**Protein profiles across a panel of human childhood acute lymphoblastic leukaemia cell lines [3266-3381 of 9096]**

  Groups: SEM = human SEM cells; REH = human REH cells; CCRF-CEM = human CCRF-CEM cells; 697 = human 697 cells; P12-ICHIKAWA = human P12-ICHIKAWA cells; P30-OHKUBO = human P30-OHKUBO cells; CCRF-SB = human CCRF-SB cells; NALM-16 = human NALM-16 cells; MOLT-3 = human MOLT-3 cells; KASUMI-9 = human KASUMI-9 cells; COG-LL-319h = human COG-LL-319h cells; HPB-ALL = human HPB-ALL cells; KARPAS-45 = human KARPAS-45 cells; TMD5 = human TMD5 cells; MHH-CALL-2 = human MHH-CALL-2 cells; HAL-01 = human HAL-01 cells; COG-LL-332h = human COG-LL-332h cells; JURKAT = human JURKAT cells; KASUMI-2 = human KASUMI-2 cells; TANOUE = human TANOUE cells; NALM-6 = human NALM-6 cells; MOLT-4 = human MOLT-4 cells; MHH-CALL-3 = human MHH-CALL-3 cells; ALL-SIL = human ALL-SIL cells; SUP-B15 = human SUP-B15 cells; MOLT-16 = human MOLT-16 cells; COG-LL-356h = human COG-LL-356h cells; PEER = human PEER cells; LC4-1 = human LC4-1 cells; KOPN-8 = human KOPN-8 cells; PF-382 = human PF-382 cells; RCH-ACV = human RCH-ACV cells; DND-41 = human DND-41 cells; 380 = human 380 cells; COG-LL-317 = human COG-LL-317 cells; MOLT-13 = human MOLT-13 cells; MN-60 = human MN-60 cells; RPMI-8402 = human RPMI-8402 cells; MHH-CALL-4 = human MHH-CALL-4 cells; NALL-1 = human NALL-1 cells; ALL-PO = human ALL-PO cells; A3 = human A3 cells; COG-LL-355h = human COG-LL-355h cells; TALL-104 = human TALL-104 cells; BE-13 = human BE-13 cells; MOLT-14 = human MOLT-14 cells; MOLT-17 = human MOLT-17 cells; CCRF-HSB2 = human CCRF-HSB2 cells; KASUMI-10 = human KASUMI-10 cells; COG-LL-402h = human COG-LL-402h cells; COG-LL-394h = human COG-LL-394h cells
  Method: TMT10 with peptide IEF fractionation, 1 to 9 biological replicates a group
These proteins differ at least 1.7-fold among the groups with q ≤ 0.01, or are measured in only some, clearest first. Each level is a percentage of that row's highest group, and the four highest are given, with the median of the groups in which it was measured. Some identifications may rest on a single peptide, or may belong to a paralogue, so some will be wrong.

  PHTF1, putative homeodomain transcription factor 1 [MHH-CALL-2 (100), P30-OHKUBO (84), MHH-CALL-3 (83), NALM-16 (79), median of 49 (52)]
  MAGEH1, Melanoma-associated antigen H1 [MOLT-14 (100), HPB-ALL (87), MOLT-13 (78), KASUMI-10 (69), median of 51 (55)]
  UNG, Uracil-DNA glycosylase [MOLT-14 (100), ALL-SIL (82), BE-13 (74), KARPAS-45 (65), median of 51 (40)]
  RBFOX2, RNA binding protein fox-1 homolog 2 [SEM (100), ALL-PO (99), MN-60 (92), 697 (84), median of 51 (47)]
  MIOS, GATOR2 complex protein MIOS [COG-LL-356h (100), CCRF-SB (92), PEER (90), COG-LL-355h (85), median of 51 (65)]
  NEGR1, Neuronal growth regulator 1 [COG-LL-394h (100), REH (46), COG-LL-355h (39), NALM-16 (33), median of 41 (6)]
  GNPTAB, N-acetylglucosamine-1-phosphotransferase subunits alpha/beta [TALL-104 (100), KASUMI-10 (92), COG-LL-355h (82), PEER (75), median of 51 (44)]
  SLC9B2, solute carrier family 9 member B2 [MHH-CALL-2 (100), KARPAS-45 (83), LC4-1 (75), COG-LL-356h (74), median of 51 (46)]
  PSMB7, Proteasome subunit beta type-7 [JURKAT (100), A3 (95), MN-60 (91), HPB-ALL (86), median of 51 (64)]
  STN1, CST complex subunit STN1 [TALL-104 (100), ALL-SIL (80), PEER (65), NALL-1 (64), median of 51 (47)]
  RAB43, Ras-related protein Rab-43 [MOLT-14 (100), TALL-104 (80), MOLT-13 (78), MOLT-17 (76), median of 51 (57)]
  HDAC10, histone deacetylase 10 [TALL-104 (100), COG-LL-356h (71), COG-LL-402h (64), CCRF-SB (61), median of 51 (41)]
  TNFSF14, Tumor necrosis factor ligand superfamily member 14 [TALL-104 (100), CCRF-SB (81), COG-LL-356h (59), COG-LL-332h (40), median of 42 (12)]
  CAMKK1, Calcium/calmodulin-dependent protein kinase kinase 1 [RPMI-8402 (100), P12-ICHIKAWA (93), KARPAS-45 (92), MOLT-4 (86), median of 51 (45)]
  NEIL2, Endonuclease 8-like 2 [RCH-ACV (100), COG-LL-402h (94), ALL-PO (78), MHH-CALL-4 (74), median of 51 (53)]
  MCEE, Methylmalonyl-CoA epimerase, mitochondrial [KASUMI-10 (100), TALL-104 (81), CCRF-SB (51), A3 (51), median of 51 (34)]
  LMAN1, Protein ERGIC-53 [MHH-CALL-2 (100), NALM-16 (98), HPB-ALL (96), MOLT-16 (81), median of 51 (65)]
  GLG1, Golgi apparatus protein 1 [LC4-1 (100), KASUMI-9 (88), P30-OHKUBO (81), NALM-16 (80), median of 51 (44)]
  USP36, Ubiquitin carboxyl-terminal hydrolase 36 [ALL-PO (100), NALL-1 (62), A3 (59), NALM-6 (59), median of 51 (47)]
  NLK, nemo like kinase [MOLT-13 (100), KASUMI-2 (78), A3 (73), COG-LL-402h (73), median of 51 (51)]
  COMTD1, Catechol O-methyltransferase domain-containing protein 1 [TALL-104 (100), COG-LL-356h (93), MHH-CALL-2 (93), MOLT-17 (84), median of 51 (47)]
  SYNCRIP, Heterogeneous nuclear ribonucleoprotein Q [REH (100), COG-LL-402h (90), P12-ICHIKAWA (88), MOLT-13 (86), median of 51 (57)]
  ASPHD2, Aspartate beta-hydroxylase domain-containing protein 2 [COG-LL-355h (100), COG-LL-356h (81), CCRF-SB (80), MHH-CALL-4 (69), median of 51 (43)]
  EYA3, Protein phosphatase EYA3 [P12-ICHIKAWA (100), BE-13 (94), NALM-6 (88), HPB-ALL (87), median of 51 (66)]
  SAV1, Protein salvador homolog 1 [SUP-B15 (100), COG-LL-356h (91), TANOUE (87), NALL-1 (86), median of 51 (57)]
  PLVAP, Plasmalemma vesicle-associated protein [KASUMI-9 (100), TMD5 (78), KASUMI-10 (76), SUP-B15 (64), median of 46 (12)]
  NCK2, Cytoplasmic protein NCK2 [ALL-SIL (100), KOPN-8 (90), COG-LL-356h (90), TMD5 (89), median of 51 (66)]
  ROCK1, Rho-associated protein kinase 1 [HAL-01 (100), TALL-104 (81), MHH-CALL-2 (67), NALM-16 (66), median of 51 (48)]
  TRBC1, T cell receptor beta constant 1 [JURKAT (100), COG-LL-332h (85), CCRF-HSB2 (75), DND-41 (71), median of 44 (10)]
  USP32, Ubiquitin carboxyl-terminal hydrolase 32 [ALL-SIL (100), COG-LL-394h (95), BE-13 (93), PEER (89), median of 51 (65)]
  TMEM259, transmembrane protein 259 [SEM (100), ALL-PO (98), KASUMI-10 (97), MOLT-16 (88), median of 51 (64)]
  SH2B3, SH2B adapter protein 3 [SUP-B15 (100), CCRF-HSB2 (93), CCRF-SB (87), COG-LL-356h (86), median of 51 (47)]
  SP4, Transcription factor Sp4 [SUP-B15 (100), TALL-104 (99), KARPAS-45 (83), COG-LL-319h (79), median of 51 (55)]
  CDK8, Cyclin-dependent kinase 8 [TANOUE (100), A3 (81), HPB-ALL (80), PEER (79), median of 51 (53)]
  SLC18B1, MFS-type transporter SLC18B1 [REH (100), NALM-6 (94), HAL-01 (93), COG-LL-317 (92), median of 51 (56)]
  SLC38A10, Solute carrier family 38 member 10 [KASUMI-10 (100), NALM-16 (90), COG-LL-355h (89), TALL-104 (84), median of 51 (58)]
  TSPYL2, Testis-specific Y-encoded-like protein 2 [TANOUE (100), PEER (84), NALM-16 (77), KASUMI-2 (76), median of 51 (47)]
  WDR45, WD repeat domain phosphoinositide-interacting protein 4 [TALL-104 (100), MN-60 (96), MOLT-14 (95), COG-LL-394h (92), median of 51 (70)]
  ZNF532, Zinc finger protein 532 [ALL-PO (100), TANOUE (79), 697 (62), MN-60 (59), median of 33 (13)]
  RAB4B, Ras-related protein Rab-4B [COG-LL-355h (100), COG-LL-394h (97), TALL-104 (91), KASUMI-10 (79), median of 51 (51)]
  RAD50, DNA repair protein RAD50 [MOLT-14 (100), COG-LL-356h (87), COG-LL-402h (86), CCRF-SB (83), median of 51 (66)]
  P4HB, prolyl 4-hydroxylase subunit beta [BE-13 (100), TANOUE (49), KASUMI-10 (43), SEM (33), median of 51 (17)]
  B3GNT2, N-acetyllactosaminide beta-1,3-N-acetylglucosaminyltransferase 2 [MOLT-13 (100), REH (98), SUP-B15 (97), MOLT-16 (96), median of 51 (57)]
  SESN2, Sestrin-2 [CCRF-SB (100), MOLT-16 (94), TALL-104 (89), MN-60 (83), median of 51 (54)]
  FOXK1, Forkhead box protein K1 [ALL-PO (100), HPB-ALL (89), MN-60 (84), 697 (81), median of 51 (60)]
  CDK5RAP3, CDK5 regulatory subunit-associated protein 3 [CCRF-SB (100), JURKAT (95), MOLT-14 (91), TALL-104 (90), median of 51 (71)]
  ECH1, Delta(3,5)-Delta(2,4)-dienoyl-CoA isomerase, mitochondrial [COG-LL-394h (100), KASUMI-10 (81), P12-ICHIKAWA (75), COG-LL-355h (72), median of 51 (53)]
  ACOT2, acyl-CoA thioesterase 2 [BE-13 (100), NALM-16 (79), HPB-ALL (79), COG-LL-355h (71), median of 51 (43)]
  EGFL7, Epidermal growth factor-like protein 7 [NALL-1 (100), COG-LL-355h (82), REH (70), ALL-PO (61), median of 37 (14)]
  RAB23, Ras-related protein Rab-23 [JURKAT (100), SEM (89), CCRF-CEM (84), PEER (80), median of 51 (52)]
  MPO, Myeloperoxidase [NALL-1 (100), COG-LL-394h (59), REH (44), MHH-CALL-4 (26), median of 51 (11)]
  ENTPD1, Ectonucleoside triphosphate diphosphohydrolase 1 [COG-LL-356h (100), CCRF-SB (81), MHH-CALL-2 (23), TMD5 (20), median of 51 (5)]
  AFG1L, AFG1-like ATPase [ALL-PO (100), REH (70), MHH-CALL-4 (61), COG-LL-355h (60), median of 51 (47)]
  SOAT1, Sterol O-acyltransferase 1 [TALL-104 (100), MOLT-16 (94), JURKAT (87), COG-LL-356h (84), median of 51 (49)]
  BRWD3, Bromodomain and WD repeat-containing protein 3 [REH (100), P12-ICHIKAWA (79), SEM (74), CCRF-CEM (74), median of 51 (54)]
  EIF2AK2, Interferon-induced, double-stranded RNA-activated protein kinase [COG-LL-356h (100), CCRF-SB (91), NALL-1 (57), DND-41 (56), median of 51 (44)]
  CCN2, CCN family member 2 [KOPN-8 (100), COG-LL-355h (50), 697 (35), HAL-01 (32), median of 50 (12)]
  RRAS, Ras-related protein R-Ras [ALL-PO (100), TALL-104 (93), COG-LL-355h (87), COG-LL-394h (72), median of 51 (36)]
  EPG5, Ectopic P granules protein 5 homolog [NALM-16 (100), COG-LL-317 (87), COG-LL-394h (86), TALL-104 (79), median of 51 (49)]
  KIF26B, kinesin family member 26B [COG-LL-355h (100), CCRF-HSB2 (95), COG-LL-332h (55), CCRF-SB (47), median of 37 (12)]
  NANS, N-acetylneuraminate-9-phosphate synthase [MHH-CALL-4 (100), TANOUE (99), KASUMI-10 (87), NALM-16 (86), median of 51 (61)]
  STARD3NL, STARD3 N-terminal like [KASUMI-10 (100), CCRF-SB (99), COG-LL-356h (97), COG-LL-355h (85), median of 51 (54)]
  ARHGEF11, Rho guanine nucleotide exchange factor 11 [KASUMI-2 (100), NALM-16 (72), SUP-B15 (61), COG-LL-319h (58), median of 46 (17)]
  PPM1K, protein phosphatase, Mg2+/Mn2+ dependent 1K [CCRF-SB (100), COG-LL-356h (97), MN-60 (91), KASUMI-10 (72), median of 51 (36)]
  PTPN23, Tyrosine-protein phosphatase non-receptor type 23 [COG-LL-355h (100), RPMI-8402 (85), TMD5 (82), KOPN-8 (81), median of 51 (70)]
  HLCS, Biotin--protein ligase [NALM-16 (100), MHH-CALL-2 (95), KARPAS-45 (74), MOLT-13 (70), median of 51 (45)]
  ATG7, Ubiquitin-like modifier-activating enzyme ATG7 [COG-LL-356h (100), CCRF-SB (93), KASUMI-10 (92), COG-LL-394h (89), median of 51 (60)]
  CSGALNACT2, Chondroitin sulfate N-acetylgalactosaminyltransferase 2 [TALL-104 (100), COG-LL-317 (84), CCRF-CEM (78), NALL-1 (70), median of 51 (54)]
  RETN, Resistin [MOLT-16 (100), MOLT-17 (95), P12-ICHIKAWA (55), COG-LL-332h (33), median of 30 (7)]
  MRFAP1, MORF4 family-associated protein 1 [HPB-ALL (100), CCRF-HSB2 (60), JURKAT (46), A3 (37), median of 51 (24)]
  KRI1, KRI1 homolog [ALL-PO (100), HPB-ALL (73), KOPN-8 (65), KASUMI-10 (65), median of 51 (53)]
  ZFYVE1, Zinc finger FYVE domain-containing protein 1 [NALM-16 (100), COG-LL-394h (86), BE-13 (78), PEER (76), median of 51 (55)]
  MBNL2, Muscleblind-like protein 2 [MN-60 (100), RCH-ACV (92), MOLT-16 (89), MHH-CALL-2 (87), median of 51 (54)]
  SH3BP4, SH3 domain-binding protein 4 [COG-LL-402h (100), KOPN-8 (61), RPMI-8402 (55), KASUMI-2 (48), median of 46 (9)]
  MFN1, Mitofusin-1 [COG-LL-402h (100), MHH-CALL-3 (82), MN-60 (76), COG-LL-356h (70), median of 51 (49)]
  PLD6, Mitochondrial cardiolipin hydrolase [TANOUE (100), MN-60 (90), COG-LL-355h (56), ALL-PO (46), median of 51 (27)]
  MT-CO2, Cytochrome c oxidase subunit 2 [KASUMI-10 (100), COG-LL-402h (99), MOLT-13 (91), CCRF-HSB2 (89), median of 51 (61)]
  GCSAM, Germinal center-associated signaling and motility protein [COG-LL-356h (100), HPB-ALL (96), NALL-1 (91), KOPN-8 (87), median of 51 (41)]
  SLC1A5, Neutral amino acid transporter B(0) [HPB-ALL (100), TANOUE (88), SEM (75), NALM-6 (72), median of 51 (40)]
  SYVN1, E3 ubiquitin-protein ligase synoviolin [P30-OHKUBO (100), COG-LL-402h (88), NALM-6 (88), 380 (88), median of 51 (54)]
  CDIN1, CDAN1-interacting nuclease 1 [A3 (100), KARPAS-45 (93), HPB-ALL (81), ALL-PO (74), median of 51 (58)]
  COPS7A, COP9 signalosome complex subunit 7a [CCRF-SB (100), MN-60 (94), TALL-104 (94), COG-LL-356h (93), median of 51 (57)]
  SAC3D1, SAC3 domain containing 1 [A3 (100), JURKAT (88), MOLT-4 (86), CCRF-CEM (78), median of 51 (61)]
  ZNF644, Zinc finger protein 644 [DND-41 (100), SEM (96), 697 (96), COG-LL-402h (95), median of 51 (76)]
  FCHO1, FCH and mu domain containing endocytic adaptor 1 [380 (100), MHH-CALL-4 (98), MN-60 (84), NALL-1 (83), median of 51 (48)]
  FLI1, Friend leukemia integration 1 transcription factor [MHH-CALL-3 (100), COG-LL-319h (97), SUP-B15 (84), 380 (82), median of 51 (53)]
  CHUK, Inhibitor of nuclear factor kappa-B kinase subunit alpha [TALL-104 (100), COG-LL-332h (95), PF-382 (93), JURKAT (89), median of 51 (69)]
  CHKB, Choline/ethanolamine kinase [TALL-104 (100), COG-LL-402h (77), CCRF-SB (65), PEER (63), median of 51 (42)]
  VPS13C, Intermembrane lipid transfer protein VPS13C [COG-LL-355h (100), COG-LL-317 (87), BE-13 (85), CCRF-CEM (79), median of 51 (58)]
  FAM98B, Protein FAM98B [COG-LL-402h (100), NALL-1 (94), REH (92), HPB-ALL (90), median of 51 (73)]
  SPRY4, Protein sprouty homolog 4 [KOPN-8 (100), 697 (45), TMD5 (33), MHH-CALL-2 (30), median of 51 (17)]
  PARP3, Protein mono-ADP-ribosyltransferase PARP3 [COG-LL-394h (100), COG-LL-356h (87), NALM-16 (74), CCRF-SB (64), median of 44 (22)]
  GPX4, Phospholipid hydroperoxide glutathione peroxidase GPX4 [COG-LL-394h (100), COG-LL-332h (53), KASUMI-10 (52), COG-LL-355h (46), median of 51 (18)]
  ZEB1, Zinc finger E-box-binding homeobox 1 [DND-41 (100), NALL-1 (90), ALL-SIL (86), KARPAS-45 (81), median of 51 (39)]
  ETS2, Protein C-ets-2 [HPB-ALL (100), REH (75), NALL-1 (72), ALL-PO (68), median of 51 (33)]
  MLYCD, Malonyl-CoA decarboxylase, mitochondrial [KASUMI-10 (100), TALL-104 (75), KASUMI-9 (60), COG-LL-402h (59), median of 51 (38)]
  ZNF14, Zinc finger protein 14 [HPB-ALL (100), COG-LL-355h (85), RPMI-8402 (73), REH (71), median of 50 (46)]
  ATF7, Cyclic AMP-dependent transcription factor ATF-7 [NALL-1 (100), TANOUE (90), COG-LL-394h (78), MHH-CALL-3 (75), median of 51 (56)]
  CEBPB, CCAAT/enhancer-binding protein beta [CCRF-CEM (100), DND-41 (92), HPB-ALL (84), PEER (78), median of 51 (48)]
  KLHL26, Kelch-like protein 26 [ALL-PO (100), MOLT-3 (98), PEER (97), COG-LL-356h (97), median of 51 (73)]
  PSME2, Proteasome activator complex subunit 2 [COG-LL-356h (100), TALL-104 (96), CCRF-SB (88), COG-LL-394h (87), median of 51 (55)]
  ZBTB34, zinc finger and BTB domain containing 34 [COG-LL-355h (100), REH (81), 380 (72), KOPN-8 (59), median of 51 (51)]
  CHD9, Chromodomain-helicase-DNA-binding protein 9 [REH (100), COG-LL-355h (79), COG-LL-394h (79), COG-LL-402h (78), median of 51 (66)]
  MIPEP, Mitochondrial intermediate peptidase [CCRF-SB (100), TANOUE (100), COG-LL-356h (97), MN-60 (90), median of 51 (58)]
  SLC38A1, Sodium-coupled neutral amino acid symporter 1 [MOLT-16 (100), KOPN-8 (95), 697 (91), P30-OHKUBO (88), median of 51 (66)]
  FBXO44, F-box only protein 44 [MOLT-3 (100), TALL-104 (89), MOLT-4 (88), PF-382 (86), median of 51 (52)]
  GCN1, Stalled ribosome sensor GCN1 [MN-60 (100), TANOUE (77), CCRF-SB (74), ALL-PO (70), median of 51 (53)]
  UBE2W, Ubiquitin-conjugating enzyme E2 W [KASUMI-10 (100), SUP-B15 (97), TALL-104 (92), COG-LL-355h (72), median of 51 (46)]
  NAB1, NGFI-A-binding protein 1 [TMD5 (100), 697 (68), HPB-ALL (63), JURKAT (62), median of 51 (45)]
  BCAM, Basal cell adhesion molecule [REH (100), PEER (89), TMD5 (74), A3 (68), median of 50 (27)]
  XK, Endoplasmic reticulum membrane adapter protein XK [COG-LL-402h (100), KARPAS-45 (95), KASUMI-2 (95), LC4-1 (64), median of 33 (10)]
  C16orf86, Uncharacterized protein C16orf86 [MHH-CALL-2 (100), KASUMI-9 (76), NALM-16 (65), KASUMI-10 (63), median of 51 (33)]
  PLSCR1, Phospholipid scramblase 1 [COG-LL-394h (100), COG-LL-355h (94), CCRF-SB (90), DND-41 (85), median of 51 (41)]
  MAPK6, Mitogen-activated protein kinase 6 [KARPAS-45 (100), CCRF-SB (93), NALL-1 (91), PEER (77), median of 51 (37)]
  TMEM104, Transmembrane protein 104 [COG-LL-355h (100), TALL-104 (85), KASUMI-10 (76), MOLT-13 (46), median of 51 (27)]
  ETS1, Protein C-ets-1 [CCRF-CEM (100), BE-13 (87), COG-LL-332h (86), PF-382 (77), median of 48 (40)]